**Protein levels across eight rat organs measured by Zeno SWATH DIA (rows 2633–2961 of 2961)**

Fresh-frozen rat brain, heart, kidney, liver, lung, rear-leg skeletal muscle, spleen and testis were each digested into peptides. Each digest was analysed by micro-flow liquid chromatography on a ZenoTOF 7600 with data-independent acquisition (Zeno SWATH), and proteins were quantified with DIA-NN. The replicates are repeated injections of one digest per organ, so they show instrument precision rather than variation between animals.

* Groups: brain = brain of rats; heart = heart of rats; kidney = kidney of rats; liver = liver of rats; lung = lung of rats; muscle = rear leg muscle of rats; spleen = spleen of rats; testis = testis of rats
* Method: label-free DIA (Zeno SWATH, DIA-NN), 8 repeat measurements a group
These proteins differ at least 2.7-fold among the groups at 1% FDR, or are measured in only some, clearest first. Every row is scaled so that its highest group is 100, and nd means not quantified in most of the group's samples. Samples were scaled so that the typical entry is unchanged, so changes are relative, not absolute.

gene	brain	heart	kidney	liver	lung	muscle	spleen	testis
Erc1	94	100	51	78	80	nd	47	37
Map4k3	54	nd	20	nd	53	nd	100	71
Septin12	nd	85	62	100	89	nd	38	22
Rab3il1	nd	nd	29	nd	nd	nd	95	100
Sytl4	nd	nd	28	100	15	nd	45	nd
Exoc6	65	nd	100	40	41	nd	31	49
Coq8b	95	nd	52	37	nd	nd	38	100
Snrpc	30	nd	41	47	50	nd	100	89
Wdr12	nd	nd	nd	15	22	nd	42	100
Gga3	100	19	30	16	40	20	36	24
Hspbp1	44	nd	36	nd	26	nd	51	100
Il1rap	49	100	nd	33	55	nd	26	20
Eif2ak2	41	87	64	93	82	87	100	28
Itm2c	100	nd	nd	nd	nd	nd	nd	33
Larp7	20	nd	41	50	76	57	100	83
Plaat3	48	nd	28	nd	55	nd	100	27
Cox6a2	nd	100	nd	nd	nd	34	nd	nd
Kcna2	100	69	19	23	38	55	nd	nd
Mark3	100	nd	55	44	38	nd	50	33
Tyms	nd	nd	nd	nd	nd	nd	100	24
Ralgapb	100	nd	36	nd	65	nd	nd	74
Lrrc8d	26	nd	100	33	nd	nd	nd	nd
Phaf1	100	nd	21	nd	39	nd	nd	29
Gzmm	nd	nd	nd	nd	35	nd	100	nd
Bsn	100	nd	nd	nd	15	nd	13	88
Supv3l1	66	100	78	61	nd	nd	37	70
Slc12a9	100	nd	60	nd	63	nd	68	36
Nfyc	33	nd	47	nd	100	nd	82	40
Wdr35	63	nd	24	26	32	nd	18	100
Lysmd1	100	nd	nd	nd	nd	nd	17	16
Hpgd	nd	nd	33	nd	100	nd	nd	nd
Aacs	100	nd	36	37	34	nd	72	59
Cdk12	nd	nd	36	33	72	nd	66	100
Cdc26	52	nd	31	nd	53	nd	100	35
Rnmt	75	nd	40	32	52	nd	100	49
Trappc2l	100	nd	36	nd	58	nd	nd	61
Dnttip1	nd	nd	nd	nd	34	nd	66	100
Ttc39b	nd	nd	nd	32	nd	nd	nd	100
Mxra8	nd	nd	20	nd	100	nd	nd	nd
Wdr91	34	nd	53	41	40	nd	100	26
Prodh2	nd	nd	56	100	nd	nd	nd	nd
Cpb2	nd	100	36	51	71	72	nd	54
Vps52	100	nd	30	nd	43	nd	47	30
Gfer	nd	nd	34	100	nd	nd	nd	nd
Irf2bpl	30	nd	42	46	59	nd	100	nd
Pkn2	21	100	21	18	16	nd	15	17
Gpr37	100	nd	nd	nd	nd	nd	nd	22
Exoc8	100	nd	68	25	49	nd	45	48
Grin1	100	nd	19	nd	nd	nd	nd	nd
Ica1	32	100	nd	nd	nd	nd	nd	nd
Stx4	63	74	76	58	96	100	80	34
Sult1b1	nd	nd	14	100	nd	nd	nd	nd
Mtmr12	69	100	33	nd	59	nd	61	38
Stx17	53	61	39	100	32	nd	55	67
Vav1	nd	nd	nd	50	24	nd	100	nd
Rwdd4	40	62	47	54	31	100	59	43
Tecpr1	100	nd	16	nd	34	nd	nd	12
Ppp2r2d	100	nd	37	37	47	nd	nd	71
Cfap418	100	nd	52	nd	29	nd	nd	88
Ngly1	29	76	35	49	41	65	40	100
Fcgr2	nd	nd	nd	100	nd	nd	54	nd
Gimap8	nd	37	nd	nd	100	nd	34	nd
Eif1ad	29	nd	nd	nd	nd	nd	100	52
Elp1	100	59	42	38	70	34	65	80
Lyrm1	36	100	29	24	nd	nd	nd	41
Eif2b1	85	nd	44	34	49	nd	46	100
Arhgap24	nd	nd	100	nd	38	nd	24	nd
Stx18	60	nd	41	61	37	nd	35	100
Hsd3b5	nd	nd	nd	100	nd	nd	nd	56
Dmac2	43	100	61	46	nd	36	nd	nd
Htt	100	nd	32	32	38	nd	33	43
Cd151	35	nd	22	nd	51	nd	nd	100
Rrp15	nd	nd	nd	31	nd	nd	100	nd
Fbxl20	100	nd	nd	nd	70	nd	32	76
Alox15	nd	nd	nd	nd	37	nd	100	nd
Polr2g	30	nd	51	nd	86	nd	100	92
Kif1b	100	nd	19	19	nd	73	nd	42
Cpd	100	25	57	69	38	nd	46	48
Pigs	61	nd	29	nd	50	nd	50	100
Mark1	100	nd	20	nd	15	nd	27	15
Borcs6	98	nd	37	nd	81	nd	100	78
Bet1	nd	nd	43	100	23	nd	48	52
Armcx3	100	nd	nd	nd	nd	nd	nd	25
Efemp1	nd	nd	nd	nd	71	nd	100	27
Pxk	nd	nd	100	48	32	nd	38	nd
S100a1	62	100	45	nd	49	nd	nd	17
Fmr1	100	nd	59	32	71	nd	60	78
Ercc3	35	nd	nd	nd	49	nd	nd	100
Calcoco1	100	nd	nd	nd	nd	nd	nd	36
Camsap2	100	nd	20	nd	30	nd	nd	26
Q6AY72	30	nd	43	73	44	nd	100	69
Hexim1	nd	nd	65	74	36	nd	100	40
Myo9b	nd	nd	100	46	57	nd	83	32
Fbxo6	83	68	80	33	100	83	31	85
Pde5a	nd	nd	nd	nd	100	nd	36	nd
Wdr70	26	nd	33	28	43	nd	44	100
Dlgap2	100	nd	nd	nd	30	nd	nd	nd
Pdp2	nd	91	100	66	44	nd	nd	32
Rnaseh2a	nd	nd	32	nd	nd	nd	100	15
Pck1	nd	nd	100	51	nd	nd	nd	nd
Mras	35	nd	nd	nd	nd	nd	nd	100
Strada	29	nd	nd	nd	nd	nd	nd	100
Stk3	nd	nd	48	29	76	nd	100	57
Atg3	61	24	35	70	57	nd	100	55
Optn	63	100	47	87	64	nd	32	50
Rxra	nd	nd	33	100	35	nd	58	nd
Tbrg4	100	84	63	29	nd	50	nd	91
Vps50	100	nd	30	nd	36	nd	29	40
Homer2	100	83	62	33	nd	53	24	nd
Cdc42bpa	100	nd	29	92	52	nd	nd	nd
Slc4a2	84	nd	36	28	100	nd	62	27
Fabp7	35	nd	nd	100	nd	nd	nd	nd
Card9	nd	nd	nd	nd	nd	nd	100	33
Pja2	100	nd	nd	nd	nd	nd	nd	31
Tsks	40	nd	nd	nd	nd	nd	nd	100
Rtf2	nd	nd	33	nd	53	nd	100	60
Bod1	57	100	35	nd	60	nd	97	62
Col2a1	nd	nd	25	38	nd	nd	100	nd
Scaf8	30	nd	42	39	44	nd	40	100
Elp2	89	nd	36	45	56	nd	88	100
Spata20	nd	32	nd	100	26	55	nd	89
Cdc37l1	29	nd	nd	43	34	nd	nd	100
Riox2	nd	nd	22	nd	nd	nd	56	100
Ncstn	64	40	96	56	98	36	100	92
Rgs7	100	nd	nd	nd	8	nd	nd	nd
Agxt2	nd	nd	100	20	nd	nd	nd	nd
Bcr	100	nd	34	nd	24	nd	nd	nd
Sike1	nd	nd	nd	nd	31	nd	100	nd
Wdr18	47	nd	37	nd	62	nd	85	100
Cyp19a1	65	nd	48	67	100	nd	nd	34
Mdc1	nd	nd	nd	nd	nd	nd	31	100
Ttl	100	nd	nd	nd	29	nd	nd	nd
Mff	100	64	44	nd	28	nd	53	63
Man1b1	nd	nd	31	100	75	nd	nd	54
Swi5	69	nd	36	80	67	nd	100	80
Qrsl1	nd	100	27	nd	nd	nd	nd	nd
Capn5	89	nd	30	nd	100	nd	76	nd
Sf3b4	36	nd	65	58	72	nd	100	95
Myo1e	24	nd	59	35	100	nd	71	nd
Nup58	nd	nd	37	85	nd	nd	100	48
Gp5	nd	nd	nd	nd	34	nd	100	nd
Minpp1	nd	42	68	nd	22	100	nd	47
Ylpm1	28	nd	38	nd	nd	nd	90	100
Gnl3	100	nd	37	59	92	nd	81	41
Mical1	nd	80	nd	nd	35	nd	100	17
Cep41	20	nd	nd	nd	nd	nd	42	100
Ftsj3	nd	nd	nd	40	nd	nd	100	34
Serpine2	100	nd	35	nd	39	nd	59	nd
Yars2	50	84	37	100	nd	nd	nd	nd
Usp11	87	nd	nd	nd	nd	nd	33	100
Trpv2	100	nd	33	24	55	nd	72	nd
Atp7a	nd	nd	60	50	100	nd	51	29
Cyp3a2	24	nd	17	100	nd	nd	25	nd
Elmo3	nd	nd	100	36	46	nd	nd	nd
Plod3	nd	nd	34	nd	100	nd	63	48
Gch1	nd	nd	nd	100	nd	nd	35	nd
Slc4a4	100	nd	72	nd	nd	nd	nd	nd
Lias	nd	100	42	37	nd	nd	nd	nd
Keg1	nd	nd	53	100	nd	nd	nd	nd
Csnk1g3	100	nd	38	34	54	nd	80	40
Ireb2	27	nd	100	55	54	nd	nd	46
Mns1	35	nd	72	nd	nd	nd	nd	100
Slc25a15	nd	nd	35	100	nd	nd	nd	nd
Akap8	39	62	31	27	52	nd	100	67
Rsrc2	nd	nd	29	nd	27	nd	100	40
Rdh10	nd	nd	26	100	nd	nd	nd	nd
Akr1c18	nd	nd	100	57	nd	nd	nd	nd
Glt8d1	nd	nd	nd	100	27	nd	nd	80
Magi1	100	nd	27	39	72	nd	nd	nd
Tdrd3	36	nd	41	76	nd	nd	44	100
Slc4a7	52	nd	nd	nd	nd	nd	100	29
Scg2	32	nd	nd	65	81	nd	100	nd
Plod1	nd	nd	45	53	100	64	64	31
Zwint	90	nd	56	100	33	nd	54	57
Rbfox2	100	nd	nd	nd	36	nd	nd	nd
Clic2	nd	nd	37	40	56	nd	100	nd
Slc27a2	nd	nd	46	100	nd	nd	nd	nd
Rab29	nd	nd	83	32	100	nd	51	nd
Q63010	nd	nd	58	100	nd	nd	nd	nd
Haao	nd	nd	78	100	nd	nd	nd	nd
Cyp2c23	nd	nd	45	100	nd	nd	nd	nd
Sirt1	nd	nd	36	nd	53	nd	nd	100
Kmo	nd	nd	78	100	nd	nd	nd	nd
Cavin4	nd	100	nd	nd	nd	71	nd	nd
Miox	nd	nd	100	34	nd	nd	nd	nd
Sdad1	76	nd	nd	nd	87	nd	100	88
Qprt	nd	nd	77	100	nd	nd	nd	nd
Pdha2	nd	nd	nd	100	nd	nd	nd	47
Spata6	nd	nd	73	nd	nd	nd	72	100
Cyp2b3	nd	nd	nd	100	nd	60	nd	nd
Iyd	nd	nd	86	100	nd	nd	nd	nd
Slc22a8	nd	nd	100	nd	nd	nd	nd	nd
Gpr158	100	nd	nd	nd	nd	nd	nd	nd
Oaz3	nd	nd	nd	nd	nd	nd	nd	100
Oxct2a	nd	nd	nd	nd	nd	nd	nd	100
Gria2	100	nd	nd	nd	nd	nd	nd	nd
Rph3a	100	nd	nd	nd	nd	nd	nd	nd
Nrcam	100	nd	nd	nd	nd	nd	nd	nd
Slc3a1	nd	nd	100	nd	nd	nd	nd	nd
Uox	nd	nd	nd	100	nd	nd	nd	nd
Gpr37l1	100	nd	nd	nd	nd	nd	nd	nd
Atp2b2	100	nd	nd	nd	nd	nd	nd	nd
Aqp5	nd	nd	nd	nd	100	nd	nd	nd
Syp	100	nd	nd	nd	nd	nd	nd	nd
Nppa	nd	100	nd	nd	nd	nd	nd	nd
Dpp6	100	nd	nd	nd	nd	nd	nd	nd
Cyp17a1	nd	nd	nd	nd	nd	nd	nd	100
Pde1b	100	nd	nd	nd	nd	nd	nd	nd
Sftpa1	nd	nd	nd	nd	100	nd	nd	nd
Tex101	nd	nd	nd	nd	nd	nd	nd	100
Rdh7	nd	nd	nd	100	nd	nd	nd	nd
Tnr	100	nd	nd	nd	nd	nd	nd	nd
Dnaaf1	nd	nd	nd	nd	nd	nd	nd	100
Sftpc	nd	nd	nd	nd	100	nd	nd	nd
Sult1c1	nd	nd	nd	100	nd	nd	nd	nd
Cubn	nd	nd	100	nd	nd	nd	nd	nd
Scn2b	100	nd	nd	nd	nd	nd	nd	nd
Mybpc1	nd	nd	nd	nd	nd	100	nd	nd
Dnah12	nd	nd	nd	nd	nd	nd	nd	100
Cyp2c7	nd	nd	nd	100	nd	nd	nd	nd
Hal	nd	nd	nd	100	nd	nd	nd	nd
Nefh	100	nd	nd	nd	nd	nd	nd	nd
Cyp2c6	nd	nd	nd	100	nd	nd	nd	nd
Cby2	nd	nd	nd	nd	nd	nd	nd	100
Prkcg	100	nd	nd	nd	nd	nd	nd	nd
Bcan	100	nd	nd	nd	nd	nd	nd	nd
Cpa1	nd	nd	nd	nd	nd	nd	100	nd
Cyp2c70	nd	nd	nd	100	nd	nd	nd	nd
Irgc	nd	nd	nd	nd	nd	nd	nd	100
Sult1e1	nd	nd	nd	100	nd	nd	nd	nd
Nfasc	100	nd	nd	nd	nd	nd	nd	nd
Cltrn	nd	nd	100	nd	nd	nd	nd	nd
Cyp3a18	nd	nd	nd	100	nd	nd	nd	nd
Ugt2b37	nd	nd	nd	100	nd	nd	nd	nd
H1-6	nd	nd	nd	nd	nd	nd	nd	100
Pdzk1ip1	nd	nd	100	nd	nd	nd	nd	nd
Cyp2c13	nd	nd	nd	100	nd	nd	nd	nd
Tnni1	nd	nd	nd	nd	nd	100	nd	nd
Fbp2	nd	nd	nd	nd	nd	100	nd	nd
Amy2	nd	nd	nd	nd	nd	nd	100	nd
Tagln3	100	nd	nd	nd	nd	nd	nd	nd
Cadm2	100	nd	nd	nd	nd	nd	nd	nd
Acnat2	nd	nd	nd	100	nd	nd	nd	nd
Slc6a17	100	nd	nd	nd	nd	nd	nd	nd
Acrbp	nd	nd	nd	nd	nd	nd	nd	100
Phyhip	100	nd	nd	nd	nd	nd	nd	nd
Mog	100	nd	nd	nd	nd	nd	nd	nd
Tnnt1	nd	nd	nd	nd	nd	100	nd	nd
Dnali1	nd	nd	nd	nd	nd	nd	nd	100
Dclk1	100	nd	nd	nd	nd	nd	nd	nd
Lsamp	100	nd	nd	nd	nd	nd	nd	nd
Mylk3	nd	100	nd	nd	nd	nd	nd	nd
Spaca9	nd	nd	nd	nd	nd	nd	nd	100
Hnmt	nd	nd	100	nd	nd	nd	nd	nd
Cplx1	100	nd	nd	nd	nd	nd	nd	nd
Slc17a7	100	nd	nd	nd	nd	nd	nd	nd
Dbil5	nd	nd	nd	nd	nd	nd	nd	100
Hpgds	nd	nd	nd	nd	nd	nd	100	nd
Sv2b	100	nd	nd	nd	nd	nd	nd	nd
Sftpb	nd	nd	nd	nd	100	nd	nd	nd
Slc6a11	100	nd	nd	nd	nd	nd	nd	nd
Gsto2	nd	nd	nd	nd	nd	nd	nd	100
Ttyh1	100	nd	nd	nd	nd	nd	nd	nd
Hpcal4	100	nd	nd	nd	nd	nd	nd	nd
Gap43	100	nd	nd	nd	nd	nd	nd	nd
Capn3	nd	nd	nd	nd	nd	100	nd	nd
Gabra1	100	nd	nd	nd	nd	nd	nd	nd
Cspg5	100	nd	nd	nd	nd	nd	nd	nd
Asgr1	nd	nd	nd	100	nd	nd	nd	nd
Bcat1	100	nd	nd	nd	nd	nd	nd	nd
Negr1	100	nd	nd	nd	nd	nd	nd	nd
Slc17a6	100	nd	nd	nd	nd	nd	nd	nd
Lamp3	nd	nd	nd	nd	100	nd	nd	nd
Bsnd	nd	nd	100	nd	nd	nd	nd	nd
Slc6a1	100	nd	nd	nd	nd	nd	nd	nd
Ugt1a5	nd	nd	nd	100	nd	nd	nd	nd
Lrrc34	nd	nd	nd	nd	nd	nd	nd	100
Spink2	nd	nd	nd	nd	nd	nd	nd	100
Ropn1	nd	nd	nd	nd	nd	nd	nd	100
Sftpd	nd	nd	nd	nd	100	nd	nd	nd
Umod	nd	nd	100	nd	nd	nd	nd	nd
Septin3	100	nd	nd	nd	nd	nd	nd	nd
Ntm	100	nd	nd	nd	nd	nd	nd	nd
Mep1b	nd	nd	100	nd	nd	nd	nd	nd
Grm3	100	nd	nd	nd	nd	nd	nd	nd
Snap25	100	nd	nd	nd	nd	nd	nd	nd
Stx1b	100	nd	nd	nd	nd	nd	nd	nd
Gad2	100	nd	nd	nd	nd	nd	nd	nd
Napb	100	nd	nd	nd	nd	nd	nd	nd
Anks1b	100	nd	nd	nd	nd	nd	nd	nd
Cabs1	nd	nd	nd	nd	nd	nd	nd	100
Cyp1a2	nd	nd	nd	100	nd	nd	nd	nd
Actl7b	nd	nd	nd	nd	nd	nd	nd	100
Glb1l3	nd	nd	nd	nd	nd	nd	nd	100
Anxa8	nd	nd	nd	nd	100	nd	nd	nd
Tcp11	nd	nd	nd	nd	nd	nd	nd	100
Lgi1	100	nd	nd	nd	nd	nd	nd	nd
Ptprz1	100	nd	nd	nd	nd	nd	nd	nd
Mybph	nd	nd	nd	nd	nd	100	nd	nd
Mep1a	nd	nd	100	nd	nd	nd	nd	nd
Itgad	nd	nd	nd	nd	nd	nd	100	nd
Cyp2d3	nd	nd	nd	100	nd	nd	nd	nd
Camkv	100	nd	nd	nd	nd	nd	nd	nd
Snap91	100	nd	nd	nd	nd	nd	nd	nd
Acmsd	nd	nd	100	nd	nd	nd	nd	nd
Ncan	100	nd	nd	nd	nd	nd	nd	nd
Hsd17b2	nd	nd	nd	100	nd	nd	nd	nd
H1-9	nd	nd	nd	nd	nd	nd	nd	100
Gabrb3	100	nd	nd	nd	nd	nd	nd	nd
Stx1a	100	nd	nd	nd	nd	nd	nd	nd
Hpca	100	nd	nd	nd	nd	nd	nd	nd
Ager	nd	nd	nd	nd	100	nd	nd	nd
Myh8	nd	nd	nd	nd	nd	100	nd	nd
Mag	100	nd	nd	nd	nd	nd	nd	nd
Cyp2b2	nd	nd	nd	100	nd	nd	nd	nd
Pln	nd	100	nd	nd	nd	nd	nd	nd
Vamp1	100	nd	nd	nd	nd	nd	nd	nd
Insl6	nd	nd	nd	nd	nd	nd	nd	100
Sv2a	100	nd	nd	nd	nd	nd	nd	nd
Synpr	100	nd	nd	nd	nd	nd	nd	nd
Gpm6b	100	nd	nd	nd	nd	nd	nd	nd
Casq1	nd	nd	nd	nd	nd	100	nd	nd
Ttpa	nd	nd	nd	100	nd	nd	nd	nd
Dpep3	nd	nd	nd	nd	nd	nd	nd	100
Hsd3b	nd	nd	nd	nd	nd	nd	nd	100
Hapln1	100	nd	nd	nd	nd	nd	nd	nd
Slc22a6	nd	nd	100	nd	nd	nd	nd	nd
Spam1	nd	nd	nd	nd	nd	nd	nd	100
Slc6a19	nd	nd	100	nd	nd	nd	nd	nd